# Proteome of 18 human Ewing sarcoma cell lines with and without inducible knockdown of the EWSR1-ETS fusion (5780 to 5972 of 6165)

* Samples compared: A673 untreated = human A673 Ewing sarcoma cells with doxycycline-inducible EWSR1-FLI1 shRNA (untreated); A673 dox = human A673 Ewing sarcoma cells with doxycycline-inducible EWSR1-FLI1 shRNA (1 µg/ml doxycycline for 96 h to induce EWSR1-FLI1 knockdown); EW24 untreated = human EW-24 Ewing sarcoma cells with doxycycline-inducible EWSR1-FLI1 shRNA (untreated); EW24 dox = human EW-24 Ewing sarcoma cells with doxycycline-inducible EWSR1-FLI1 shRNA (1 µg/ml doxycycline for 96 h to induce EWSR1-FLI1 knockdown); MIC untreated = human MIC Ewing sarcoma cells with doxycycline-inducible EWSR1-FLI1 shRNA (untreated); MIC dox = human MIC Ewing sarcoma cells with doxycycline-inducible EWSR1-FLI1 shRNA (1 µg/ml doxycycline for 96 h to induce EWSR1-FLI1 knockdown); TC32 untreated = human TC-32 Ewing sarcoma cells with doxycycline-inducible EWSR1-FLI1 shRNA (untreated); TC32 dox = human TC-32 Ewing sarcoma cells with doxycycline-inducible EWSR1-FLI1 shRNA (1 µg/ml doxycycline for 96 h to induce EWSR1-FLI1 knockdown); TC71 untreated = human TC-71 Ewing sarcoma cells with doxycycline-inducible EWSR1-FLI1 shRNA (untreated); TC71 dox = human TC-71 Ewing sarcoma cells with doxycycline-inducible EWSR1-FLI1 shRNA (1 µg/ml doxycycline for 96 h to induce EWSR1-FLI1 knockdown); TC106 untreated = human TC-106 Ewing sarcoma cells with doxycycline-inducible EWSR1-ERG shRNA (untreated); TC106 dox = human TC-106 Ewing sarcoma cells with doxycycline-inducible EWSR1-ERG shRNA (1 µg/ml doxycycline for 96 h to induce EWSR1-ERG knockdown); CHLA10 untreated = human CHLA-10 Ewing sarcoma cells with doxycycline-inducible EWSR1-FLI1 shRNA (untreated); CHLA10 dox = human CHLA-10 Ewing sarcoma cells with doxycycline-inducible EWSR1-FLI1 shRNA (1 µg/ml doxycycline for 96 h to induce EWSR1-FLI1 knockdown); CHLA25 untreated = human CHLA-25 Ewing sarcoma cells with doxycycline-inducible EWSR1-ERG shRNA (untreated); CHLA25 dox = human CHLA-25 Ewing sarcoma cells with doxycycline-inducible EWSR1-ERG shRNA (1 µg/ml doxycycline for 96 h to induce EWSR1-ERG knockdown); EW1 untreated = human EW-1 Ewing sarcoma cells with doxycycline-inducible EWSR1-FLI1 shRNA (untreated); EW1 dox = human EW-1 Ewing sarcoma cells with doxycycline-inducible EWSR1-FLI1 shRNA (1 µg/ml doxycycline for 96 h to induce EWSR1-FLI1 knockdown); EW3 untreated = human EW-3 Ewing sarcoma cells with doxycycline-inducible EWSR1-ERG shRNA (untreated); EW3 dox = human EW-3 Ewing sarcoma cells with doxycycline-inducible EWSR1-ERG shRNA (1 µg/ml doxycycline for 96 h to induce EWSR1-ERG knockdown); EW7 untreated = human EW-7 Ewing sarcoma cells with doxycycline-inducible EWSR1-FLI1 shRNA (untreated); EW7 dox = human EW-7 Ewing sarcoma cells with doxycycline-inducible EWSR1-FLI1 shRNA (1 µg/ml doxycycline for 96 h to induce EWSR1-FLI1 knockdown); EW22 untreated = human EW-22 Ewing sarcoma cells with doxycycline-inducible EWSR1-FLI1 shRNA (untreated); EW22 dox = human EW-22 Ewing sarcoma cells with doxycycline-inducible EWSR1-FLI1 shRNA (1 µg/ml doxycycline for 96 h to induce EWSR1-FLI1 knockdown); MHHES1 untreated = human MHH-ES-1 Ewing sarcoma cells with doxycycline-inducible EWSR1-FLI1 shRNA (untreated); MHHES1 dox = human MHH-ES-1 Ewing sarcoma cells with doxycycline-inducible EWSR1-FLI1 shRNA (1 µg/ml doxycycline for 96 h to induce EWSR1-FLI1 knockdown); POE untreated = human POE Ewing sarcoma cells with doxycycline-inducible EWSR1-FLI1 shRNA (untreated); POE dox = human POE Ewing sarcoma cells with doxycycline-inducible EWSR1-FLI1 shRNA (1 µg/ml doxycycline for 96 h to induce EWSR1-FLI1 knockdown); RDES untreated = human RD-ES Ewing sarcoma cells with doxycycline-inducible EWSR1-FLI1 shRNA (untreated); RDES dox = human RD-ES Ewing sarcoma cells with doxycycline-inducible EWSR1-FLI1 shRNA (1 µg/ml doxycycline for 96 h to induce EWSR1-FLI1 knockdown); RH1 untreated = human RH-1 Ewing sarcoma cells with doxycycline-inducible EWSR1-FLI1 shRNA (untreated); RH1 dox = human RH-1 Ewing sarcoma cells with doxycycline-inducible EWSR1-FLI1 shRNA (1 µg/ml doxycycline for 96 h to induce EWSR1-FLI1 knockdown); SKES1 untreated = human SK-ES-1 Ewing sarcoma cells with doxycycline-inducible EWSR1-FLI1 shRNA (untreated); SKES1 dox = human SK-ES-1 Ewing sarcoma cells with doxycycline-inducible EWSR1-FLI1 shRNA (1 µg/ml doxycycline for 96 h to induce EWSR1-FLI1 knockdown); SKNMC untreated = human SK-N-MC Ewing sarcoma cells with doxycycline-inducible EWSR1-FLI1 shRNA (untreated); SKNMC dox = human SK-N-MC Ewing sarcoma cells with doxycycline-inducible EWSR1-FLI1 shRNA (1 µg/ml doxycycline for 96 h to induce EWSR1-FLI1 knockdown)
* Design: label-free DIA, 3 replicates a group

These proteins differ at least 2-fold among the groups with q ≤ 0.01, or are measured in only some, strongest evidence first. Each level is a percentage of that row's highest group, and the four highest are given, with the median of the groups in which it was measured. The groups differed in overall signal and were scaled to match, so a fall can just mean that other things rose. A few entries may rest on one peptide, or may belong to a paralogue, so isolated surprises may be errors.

| gene name | levels |
| --- | --- |
| COG2 | CHLA25 dox (100), TC71 untreated (91), CHLA10 dox (87), SKNMC dox (84), median of 12 (78) |
| CALCOCO2 | EW7 dox (100), EW7 untreated (79), RH1 untreated (56), A673 dox (52), median of 10 (47) |
| DIPK2A | A673 dox (100), RDES untreated (83), A673 untreated (76), RDES dox (62), median of 6 (62) |
| C1orf52 | EW22 untreated (100), CHLA10 dox (99), EW22 dox (96), CHLA10 untreated (82), median of 8 (62) |
| PCDH17 | EW22 untreated (100), EW22 dox (70), CHLA25 untreated (62), CHLA25 dox (46), median of 8 (38) |
| IMPA2 | CHLA25 dox (100), CHLA25 untreated (85), MIC dox (70), MIC untreated (57), median of 10 (45) |
| HEATR5B | CHLA25 untreated (100), CHLA25 dox (100), TC32 dox (69), RH1 untreated (69), median of 34 (32) |
| HOXC10 | TC71 untreated (100), MIC dox (99), MIC untreated (95), CHLA25 untreated (91), median of 36 (57) |
| IFNGR1 | POE dox (100), POE untreated (67), SKNMC untreated (50), SKNMC dox (44), median of 8 (42) |
| MARF1 | TC32 dox (100), TC32 untreated (88), MHHES1 dox (78), RDES dox (66), median of 34 (53) |
| NOP58 | MIC untreated (100), CHLA10 untreated (98), TC71 untreated (93), MHHES1 dox (93), median of 36 (76) |
| ELF1 | TC71 dox (100), TC71 untreated (80), TC32 dox (32), TC32 untreated (28) |
| NCCRP1 | EW24 dox (100), CHLA10 untreated (66), EW24 untreated (23), CHLA10 dox (16) |
| MPHOSPH8 | EW7 untreated (100), MHHES1 dox (57), MHHES1 untreated (56), EW7 dox (52), median of 22 (31) |
| STEEP1 | SKNMC dox (100), SKNMC untreated (99), CHLA10 dox (61), CHLA10 untreated (59), median of 8 (50) |
| KRIT1 | A673 dox (100), A673 untreated (23) |
| NSMCE4A | EW3 dox (100), EW3 untreated (84), SKNMC dox (61), SKNMC untreated (41), median of 8 (39) |
| SAMD9 | CHLA10 dox (100), RDES dox (76), TC71 dox (75), EW7 dox (71), median of 36 (54) |
| ZBTB34 | TC106 untreated (100), TC106 dox (94), SKES1 dox (73), SKES1 untreated (69), median of 10 (54) |
| AEBP1 | TC106 dox (100), TC106 untreated (64), EW22 dox (58), RH1 dox (46), median of 8 (46) |
| NNMT | RDES dox (100), RDES untreated (60), TC106 dox (34), TC32 dox (28), median of 8 (27) |
| TRAPPC12 | CHLA10 dox (100), TC106 dox (77), CHLA25 dox (70), TC106 untreated (66), median of 32 (41) |
| GJA1 | EW3 dox (100), TC32 dox (100), EW3 untreated (91), RDES dox (77), median of 26 (44) |
| CEP55 | A673 untreated (100), A673 dox (95), TC32 untreated (68), TC32 dox (60), median of 6 (60) |
| PRUNE2 | TC106 untreated (100), MIC dox (70), SKES1 dox (66), TC106 dox (61), median of 14 (42) |
| CLDN1 | CHLA10 untreated (100), CHLA10 dox (25) |
| HEXIM2 | CHLA25 untreated (100), TC106 dox (75), TC106 untreated (55), EW7 untreated (48), median of 10 (43) |
| SRSF8 | A673 untreated (100), RH1 dox (97), RDES untreated (95), A673 dox (92), median of 14 (68) |
| SUPT3H | TC32 dox (100), EW22 dox (96), EW3 untreated (95), MIC untreated (93), median of 26 (67) |
| MTMR10 | A673 untreated (100), A673 dox (100), EW22 dox (73), EW22 untreated (43), median of 6 (43) |
| ELAVL2 | SKNMC dox (100), SKES1 dox (89), EW22 untreated (86), SKES1 untreated (86), median of 8 (86) |
| TAF6 | RDES dox (100), RH1 dox (99), EW1 dox (94), EW7 untreated (93), median of 22 (81) |
| FAM120B | TC71 dox (100), SKNMC dox (96), TC71 untreated (94), EW7 untreated (91), median of 20 (78) |
| HVCN1 | CHLA10 untreated (100), POE untreated (88), CHLA10 dox (47), POE dox (36) |
| PTEN | CHLA25 untreated (100), CHLA25 dox (88), A673 untreated (65), TC32 dox (52), median of 8 (51) |
| BLOC1S2 | CHLA25 untreated (100), CHLA25 dox (63), EW7 dox (25), EW7 untreated (23) |
| PPM1E | TC106 dox (100), CHLA25 dox (66), CHLA25 untreated (48), TC106 untreated (23) |
| STRA6 | CHLA10 dox (100), POE dox (81), POE untreated (44), CHLA10 untreated (35) |
| RBL2 | MIC dox (100), MIC untreated (78), TC106 untreated (51), TC106 dox (37), median of 6 (37) |
| CBLL1 | TC71 dox (100), TC71 untreated (79), EW7 untreated (40), EW7 dox (34) |
| MBOAT2 | A673 untreated (100), EW7 untreated (79), EW7 dox (75), A673 dox (69), median of 8 (64) |
| FOXP4 | POE dox (100), EW7 untreated (95), SKNMC dox (84), RDES dox (81), median of 24 (64) |
| RNPS1 | CHLA10 dox (100), CHLA10 untreated (93), MIC untreated (79), MIC dox (77), median of 36 (67) |
| TENM4 | TC106 dox (100), MIC dox (67), EW24 untreated (60), EW24 dox (53), median of 18 (39) |
| TUBB8 | CHLA10 dox (100), TC106 untreated (100), EW24 dox (92), MHHES1 untreated (89), median of 36 (59) |
| GSTA3 | TC71 untreated (100), TC71 dox (83), CHLA10 dox (80), EW22 dox (74), median of 14 (62) |
| GSE1 | EW7 dox (100), EW7 untreated (64), SKNMC dox (25), EW22 untreated (23), median of 6 (23) |
| NHS | EW7 untreated (100), EW7 dox (75), A673 untreated (37), EW3 dox (37), median of 8 (37) |
| MOB2 | EW22 dox (100), CHLA25 dox (94), CHLA25 untreated (85), EW22 untreated (76), median of 14 (57) |
| ELP1 | EW22 dox (100), TC106 dox (99), EW24 dox (96), EW7 dox (96), median of 36 (62) |
| NCALD | EW3 untreated (100), EW7 dox (99), EW3 dox (95), EW7 untreated (92), median of 16 (70) |
| SUSD5 | A673 dox (100), A673 untreated (69), EW1 dox (39), EW1 untreated (39) |
| MCM10 | RDES untreated (100), RDES dox (27) |
| PET100 | EW1 untreated (100), EW1 dox (87), RH1 dox (81), TC106 untreated (75), median of 8 (67) |
| PLPP2 | POE dox (100), POE untreated (96), EW3 dox (60), EW3 untreated (59), median of 6 (59) |
| RGS9 | CHLA25 untreated (100), CHLA25 dox (100), TC106 dox (90), POE untreated (79), median of 20 (59) |
| SFRP2 | RDES dox (100), SKNMC untreated (66), SKNMC dox (63), EW3 dox (59), median of 6 (59) |
| TRAF3IP1 | EW22 dox (100), EW22 untreated (24) |
| KHK | CHLA10 untreated (100), CHLA10 dox (72), MIC untreated (63), MIC dox (58), median of 6 (58) |
| MRGPRF | MHHES1 dox (100), MHHES1 untreated (46), TC32 dox (34), TC32 untreated (24) |
| CORO2A | POE untreated (100), A673 untreated (94), MHHES1 dox (85), EW24 untreated (80), median of 10 (77) |
| NVL | TC71 untreated (100), MHHES1 untreated (80), EW1 dox (80), TC32 dox (78), median of 36 (60) |
| DCAF6 | TC32 untreated (100), TC32 dox (93), MHHES1 untreated (70), EW3 untreated (66), median of 8 (66) |
| BAZ1B | TC71 untreated (100), RH1 untreated (98), SKES1 untreated (94), TC106 dox (93), median of 36 (73) |
| PHKG2 | EW3 dox (100), EW3 untreated (78), EW22 untreated (54), EW22 dox (11) |
| RAB29 | RH1 untreated (100), CHLA25 untreated (84), EW7 untreated (79), CHLA25 dox (77), median of 10 (73) |
| TTC14 | CHLA25 untreated (100), RDES untreated (100), CHLA25 dox (86), RDES dox (83), median of 18 (58) |
| MYO3A | CHLA25 dox (100), SKNMC dox (78), EW22 dox (77), EW3 untreated (74), median of 20 (59) |
| STAT5B | CHLA10 dox (100), CHLA10 untreated (94), EW3 untreated (79), EW3 dox (77), median of 8 (58) |
| PDF | SKNMC untreated (100), SKNMC dox (81), EW1 dox (74), EW3 untreated (73), median of 8 (73) |
| GPATCH1 | RH1 untreated (100), RH1 dox (92), SKNMC dox (43), SKNMC untreated (40) |
| COX7B | CHLA10 untreated (100), TC32 untreated (81), SKNMC untreated (77), TC71 dox (73), median of 16 (58) |
| ZNF800 | CHLA10 dox (100), MHHES1 dox (88), MHHES1 untreated (83), CHLA10 untreated (73), median of 6 (73) |
| PHF14 | EW22 untreated (100), EW22 dox (90), SKES1 untreated (87), TC106 untreated (85), median of 34 (59) |
| ADNP2 | EW24 dox (100), EW24 untreated (96), RH1 untreated (16), RH1 dox (13) |
| BAZ2A | CHLA10 dox (100), EW24 dox (98), TC106 dox (97), MIC dox (95), median of 36 (59) |
| PPT2 | TC71 dox (100), POE untreated (83), RDES dox (73), POE dox (54), median of 12 (36) |
| ENPEP | EW3 untreated (100), A673 dox (85), EW3 dox (74), POE untreated (64), median of 12 (38) |
| TEX2 | CHLA25 untreated (100), TC106 dox (83), CHLA25 dox (80), TC106 untreated (73), median of 22 (51) |
| RIOX2 | EW1 untreated (100), EW1 dox (66), TC71 untreated (60), TC32 dox (48), median of 6 (48) |
| HINT3 | MHHES1 dox (100), MHHES1 untreated (68), CHLA10 untreated (63), CHLA10 dox (61), median of 8 (54) |
| COX6B1 | TC106 dox (100), TC71 dox (98), TC106 untreated (84), EW7 dox (51), median of 6 (51) |
| MRPL32 | RH1 dox (100), MHHES1 dox (98), TC71 dox (75), RH1 untreated (73), median of 26 (58) |
| SHROOM3 | MIC dox (100), CHLA10 dox (92), CHLA25 dox (88), POE dox (87), median of 36 (53) |
| TGFBI | EW24 dox (100), CHLA25 dox (75), EW22 dox (72), A673 dox (68), median of 26 (49) |
| NOTCH1 | SKES1 untreated (100), CHLA10 untreated (65), TC32 dox (62), TC32 untreated (61), median of 8 (54) |
| MIA2 | CHLA10 untreated (100), CHLA10 dox (98), EW3 untreated (98), TC32 dox (90), median of 32 (68) |
| PEDS1 | EW7 dox (100), EW7 untreated (66), EW1 dox (34), EW1 untreated (30) |
| MAP7D2 | SKES1 untreated (100), SKES1 dox (32) |
| ANKRD35 | EW7 dox (100), CHLA10 dox (98), RDES dox (92), CHLA10 untreated (90), median of 12 (74) |
| SERF2 | RH1 dox (100), RH1 untreated (92), SKES1 untreated (75), EW1 untreated (69), median of 6 (69) |
| LYPD1 | RH1 untreated (100), RH1 dox (75), EW3 untreated (75), EW3 dox (33) |
| PI4KA | POE untreated (100), CHLA25 dox (95), POE dox (95), EW7 dox (91), median of 34 (59) |
| ANKRD60 | TC106 dox (100), TC106 untreated (43), CHLA25 untreated (39), CHLA25 dox (20) |
| EXTL3 | EW22 dox (100), EW22 untreated (50), MIC untreated (42), MIC dox (34), median of 6 (34) |
| EPHX2 | TC71 dox (100), TC71 untreated (96), CHLA10 dox (38), CHLA10 untreated (32) |
| RIPOR1 | CHLA10 dox (100), TC106 dox (84), CHLA25 dox (78), EW22 dox (77), median of 36 (52) |
| SZT2 | EW1 untreated (100), EW1 dox (93), EW22 untreated (86), EW22 dox (83), median of 20 (28) |
| OSMR | EW24 untreated (100), EW24 dox (95), RH1 untreated (45), RH1 dox (26) |
| MICALL2 | A673 dox (100), A673 untreated (95), EW3 untreated (80), TC106 untreated (72), median of 8 (66) |
| DCTN6 | POE dox (100), POE untreated (98), EW3 dox (97), EW3 untreated (83), median of 6 (83) |
| NDEL1 | EW7 dox (100), SKES1 dox (49), EW7 untreated (38), SKES1 untreated (13) |
| RMI1 | EW3 untreated (100), EW3 dox (82), SKNMC dox (59), RH1 untreated (43), median of 6 (43) |
| KANSL3 | EW7 untreated (100), EW7 dox (62), SKES1 untreated (23), SKES1 dox (15) |
| POMGNT1 | EW1 untreated (100), EW1 dox (90), EW22 dox (88), EW22 untreated (85), median of 6 (85) |
| CTTNBP2NL | EW22 untreated (100), MIC dox (93), EW22 dox (93), CHLA10 dox (92), median of 14 (76) |
| RAI1 | MHHES1 dox (100), TC106 untreated (93), RH1 dox (91), EW7 untreated (90), median of 28 (65) |
| NAF1 | EW7 untreated (100), CHLA10 untreated (82), TC71 untreated (79), RH1 untreated (72), median of 10 (57) |
| MGME1 | MIC dox (100), MIC untreated (98), EW1 untreated (93), EW7 dox (90), median of 18 (79) |
| SUFU | TC106 dox (100), MIC dox (76), EW24 untreated (72), EW24 dox (63), median of 36 (37) |
| CEP152 | EW3 untreated (100), EW3 dox (99), CHLA10 dox (99), MHHES1 untreated (98), median of 28 (71) |
| ATG14 | TC32 dox (100), TC32 untreated (100), EW22 untreated (84), CHLA25 untreated (78), median of 14 (67) |
| GTSE1 | EW22 dox (100), RDES dox (70), TC106 dox (66), CHLA25 untreated (65), median of 24 (45) |
| PTPRJ | A673 dox (100), TC71 dox (77), A673 untreated (63), TC71 untreated (34) |
| SMAD5 | EW22 untreated (100), RH1 untreated (89), TC106 dox (88), TC106 untreated (85), median of 10 (78) |
| ITGA3 | A673 dox (100), A673 untreated (33) |
| UNC119 | EW24 dox (100), EW22 dox (94), EW24 untreated (89), EW22 untreated (82), median of 26 (66) |
| CARD9 | CHLA10 dox (100), EW3 dox (78), CHLA10 untreated (72), EW3 untreated (47), median of 6 (47) |
| SNAPC4 | EW22 dox (100), EW7 dox (69), EW22 untreated (68), EW7 untreated (33) |
| ACOT11 | SKNMC untreated (100), SKNMC dox (94), SKES1 untreated (57), SKES1 dox (52), median of 8 (25) |
| SLC25A21 | MIC dox (100), MIC untreated (99), TC32 untreated (85), TC32 dox (74), median of 10 (59) |
| FOXO1 | TC32 dox (100), TC71 dox (68), TC32 untreated (47), TC71 untreated (27) |
| GREB1L | RH1 dox (100), RH1 untreated (90), MHHES1 untreated (74), POE untreated (58), median of 16 (38) |
| GZMM | CHLA10 dox (100), CHLA10 untreated (53), MIC dox (46), EW3 dox (37), median of 6 (37) |
| KLHDC3 | RH1 dox (100), TC71 dox (95), TC32 dox (93), SKNMC untreated (91), median of 14 (84) |
| PSRC1 | RH1 untreated (100), RDES untreated (82), A673 untreated (68), RH1 dox (67), median of 6 (67) |
| MMGT1 | SKES1 untreated (100), EW1 untreated (88), EW1 dox (85), SKES1 dox (78), median of 10 (63) |
| TSPAN18 | TC106 dox (100), TC106 untreated (28) |
| MYPN | EW3 untreated (100), MHHES1 dox (55), MHHES1 untreated (42), EW3 dox (36) |
| MASTL | RDES untreated (100), RDES dox (78), MIC untreated (66), A673 untreated (64), median of 10 (59) |
| DHRS7B | EW24 dox (100), SKNMC dox (75), SKNMC untreated (69), POE dox (63), median of 24 (38) |
| IDUA | EW3 dox (100), EW3 untreated (32) |
| USP13 | EW24 untreated (100), EW24 dox (95), TC106 untreated (43), TC106 dox (42) |
| DNAJC30 | EW1 dox (100), EW1 untreated (81), EW22 dox (80), EW3 dox (74), median of 12 (58) |
| SLIT2 | CHLA10 dox (100), EW3 dox (87), CHLA10 untreated (86), EW3 untreated (57), median of 6 (57) |
| IFT122 | A673 dox (100), RDES dox (90), RDES untreated (77), TC32 dox (71), median of 8 (66) |
| PARP9 | CHLA10 dox (100), EW24 dox (98), CHLA25 dox (73), TC106 dox (69), median of 30 (45) |
| TMEM160 | CHLA10 dox (100), SKES1 dox (91), CHLA10 untreated (87), EW24 dox (75), median of 14 (67) |
| PRKRIP1 | EW24 untreated (100), SKNMC untreated (90), EW24 dox (87), SKNMC dox (86), median of 12 (66) |
| PHF12 | TC106 dox (100), TC106 untreated (85), CHLA10 dox (54), MIC untreated (52), median of 14 (48) |
| LGALS9 | EW24 dox (100), EW7 dox (83), EW24 untreated (73), CHLA10 dox (68), median of 30 (48) |
| SAP130 | TC32 dox (100), TC32 untreated (79), TC71 untreated (40), TC71 dox (32) |
| CCNH | RDES dox (100), RDES untreated (82), RH1 untreated (52), RH1 dox (43) |
| MBP | CHLA10 dox (100), EW3 dox (77), CHLA10 untreated (74), EW3 untreated (73), median of 14 (54) |
| ITPKA | EW7 untreated (100), EW7 dox (72), A673 untreated (52), A673 dox (35) |
| TPR | EW3 untreated (100), TC32 dox (99), EW22 dox (93), TC32 untreated (88), median of 36 (55) |
| VKORC1L1 | EW22 dox (100), EW22 untreated (98), CHLA10 untreated (82), CHLA10 dox (81), median of 36 (59) |
| CLPP | CHLA10 dox (100), CHLA10 untreated (90), MHHES1 dox (77), EW7 untreated (76), median of 36 (47) |
| SMIM20 | SKES1 dox (100), SKNMC untreated (96), SKES1 untreated (83), SKNMC dox (77), median of 6 (77) |
| STX2 | CHLA10 dox (100), CHLA10 untreated (94), EW3 dox (48), EW3 untreated (42) |
| AHR | CHLA10 dox (100), CHLA10 untreated (22) |
| NF2 | RDES untreated (100), TC71 dox (95), TC71 untreated (94), SKES1 untreated (93), median of 10 (83) |
| TGFB1I1 | A673 dox (100), A673 untreated (36) |
| NUBPL | TC71 dox (100), TC71 untreated (94), EW1 dox (69), EW1 untreated (49), median of 6 (49) |
| IREB2 | TC106 untreated (100), TC106 dox (96), CHLA25 dox (82), TC32 untreated (81), median of 24 (50) |
| ZC3H7A | EW22 untreated (100), EW22 dox (93), EW1 dox (80), EW1 untreated (67), median of 8 (55) |
| ZKSCAN1 | CHLA10 untreated (100), CHLA10 dox (89), SKES1 untreated (51), EW22 dox (49), median of 6 (49) |
| DECR2 | TC32 dox (100), TC32 untreated (91), EW1 dox (68), POE untreated (67), median of 8 (64) |
| TANGO2 | CHLA25 untreated (100), CHLA25 dox (70), TC106 untreated (70), TC71 untreated (66), median of 16 (40) |
| SLC7A8 | TC106 untreated (100), CHLA10 dox (59), TC106 dox (48), CHLA10 untreated (42) |
| FRZB | EW3 dox (100), EW3 untreated (69), TC32 dox (62), CHLA10 dox (56), median of 6 (56) |
| PODN | TC106 dox (100), EW24 untreated (68), EW24 dox (64), TC106 untreated (51), median of 6 (51) |
| INTS15 | CHLA10 dox (100), EW24 dox (89), EW24 untreated (66), MIC dox (61), median of 24 (50) |
| TMEM231 | A673 dox (100), TC32 dox (59), TC32 untreated (43), A673 untreated (37) |
| DEPDC5 | CHLA25 dox (100), CHLA25 untreated (85), EW3 untreated (50), EW3 dox (50) |
| LRRC1 | EW7 dox (100), EW7 untreated (76), EW22 dox (54), EW22 untreated (51), median of 8 (32) |
| GDF10 | EW7 untreated (100), EW7 dox (32) |
| NEMF | EW24 dox (100), A673 dox (98), EW1 dox (97), CHLA10 dox (94), median of 36 (70) |
| TRAF1 | MHHES1 dox (100), RDES dox (92), MHHES1 untreated (84), RDES untreated (84), median of 8 (82) |
| MUS81 | EW7 dox (100), EW7 untreated (40) |
| AP5B1 | TC71 untreated (100), TC71 dox (95), CHLA10 dox (86), EW1 dox (85), median of 24 (73) |
| SCFD2 | SKES1 untreated (100), SKES1 dox (91), SKNMC dox (44), SKNMC untreated (44) |
| ATRN | EW3 dox (100), EW3 untreated (85), A673 dox (71), EW1 dox (60), median of 6 (60) |
| C2CD2 | EW3 untreated (100), RDES untreated (48), SKNMC untreated (45), SKNMC dox (43), median of 10 (35) |
| SLC16A2 | TC106 dox (100), EW22 dox (61), EW22 untreated (46), TC106 untreated (35) |
| VWA8 | TC71 dox (100), EW22 dox (88), TC32 dox (85), TC32 untreated (79), median of 12 (63) |
| MME | EW3 dox (100), SKES1 untreated (100), SKES1 dox (98), EW7 dox (80), median of 6 (80) |
| KIF5C | EW3 dox (100), EW3 untreated (77), EW7 dox (46), EW7 untreated (38) |
| ZFYVE26 | CHLA10 dox (100), CHLA10 untreated (87), RH1 dox (61), RH1 untreated (35) |
| CCDC91 | A673 dox (100), A673 untreated (34) |
| ZBTB10 | CHLA10 untreated (100), CHLA10 dox (29) |
| FYB1 | POE untreated (100), TC71 dox (76), CHLA10 untreated (68), CHLA10 dox (63), median of 10 (26) |
| CSGALNACT2 | A673 dox (100), RDES untreated (79), A673 untreated (69), MHHES1 dox (59), median of 8 (55) |
| MAPK8 | A673 dox (100), A673 untreated (74), EW7 dox (44), EW24 dox (35), median of 6 (35) |
| BRCA1 | RDES dox (100), MHHES1 dox (83), RDES untreated (59), A673 dox (52), median of 6 (52) |
| CD40 | RH1 dox (100), EW22 dox (92), EW22 untreated (72), RH1 untreated (69), median of 6 (69) |
| SDHD | EW7 untreated (100), EW7 dox (81), EW3 dox (56), EW3 untreated (29) |
| OLFML1 | RH1 untreated (100), RH1 dox (76), SKNMC dox (59), SKNMC untreated (32) |
| ANXA13 | A673 dox (100), A673 untreated (24) |
| CERS1 | RH1 untreated (100), RH1 dox (84), EW7 untreated (78), MIC untreated (57), median of 6 (57) |
| SIPA1 | TC106 dox (100), MIC dox (75), EW24 untreated (66), TC106 untreated (66), median of 36 (42) |
| ADGRA2 | POE dox (100), A673 dox (78), POE untreated (55), A673 untreated (38), median of 6 (38) |
| ALG11 | TC71 dox (100), TC71 untreated (72), EW1 dox (67), RH1 untreated (47), median of 6 (47) |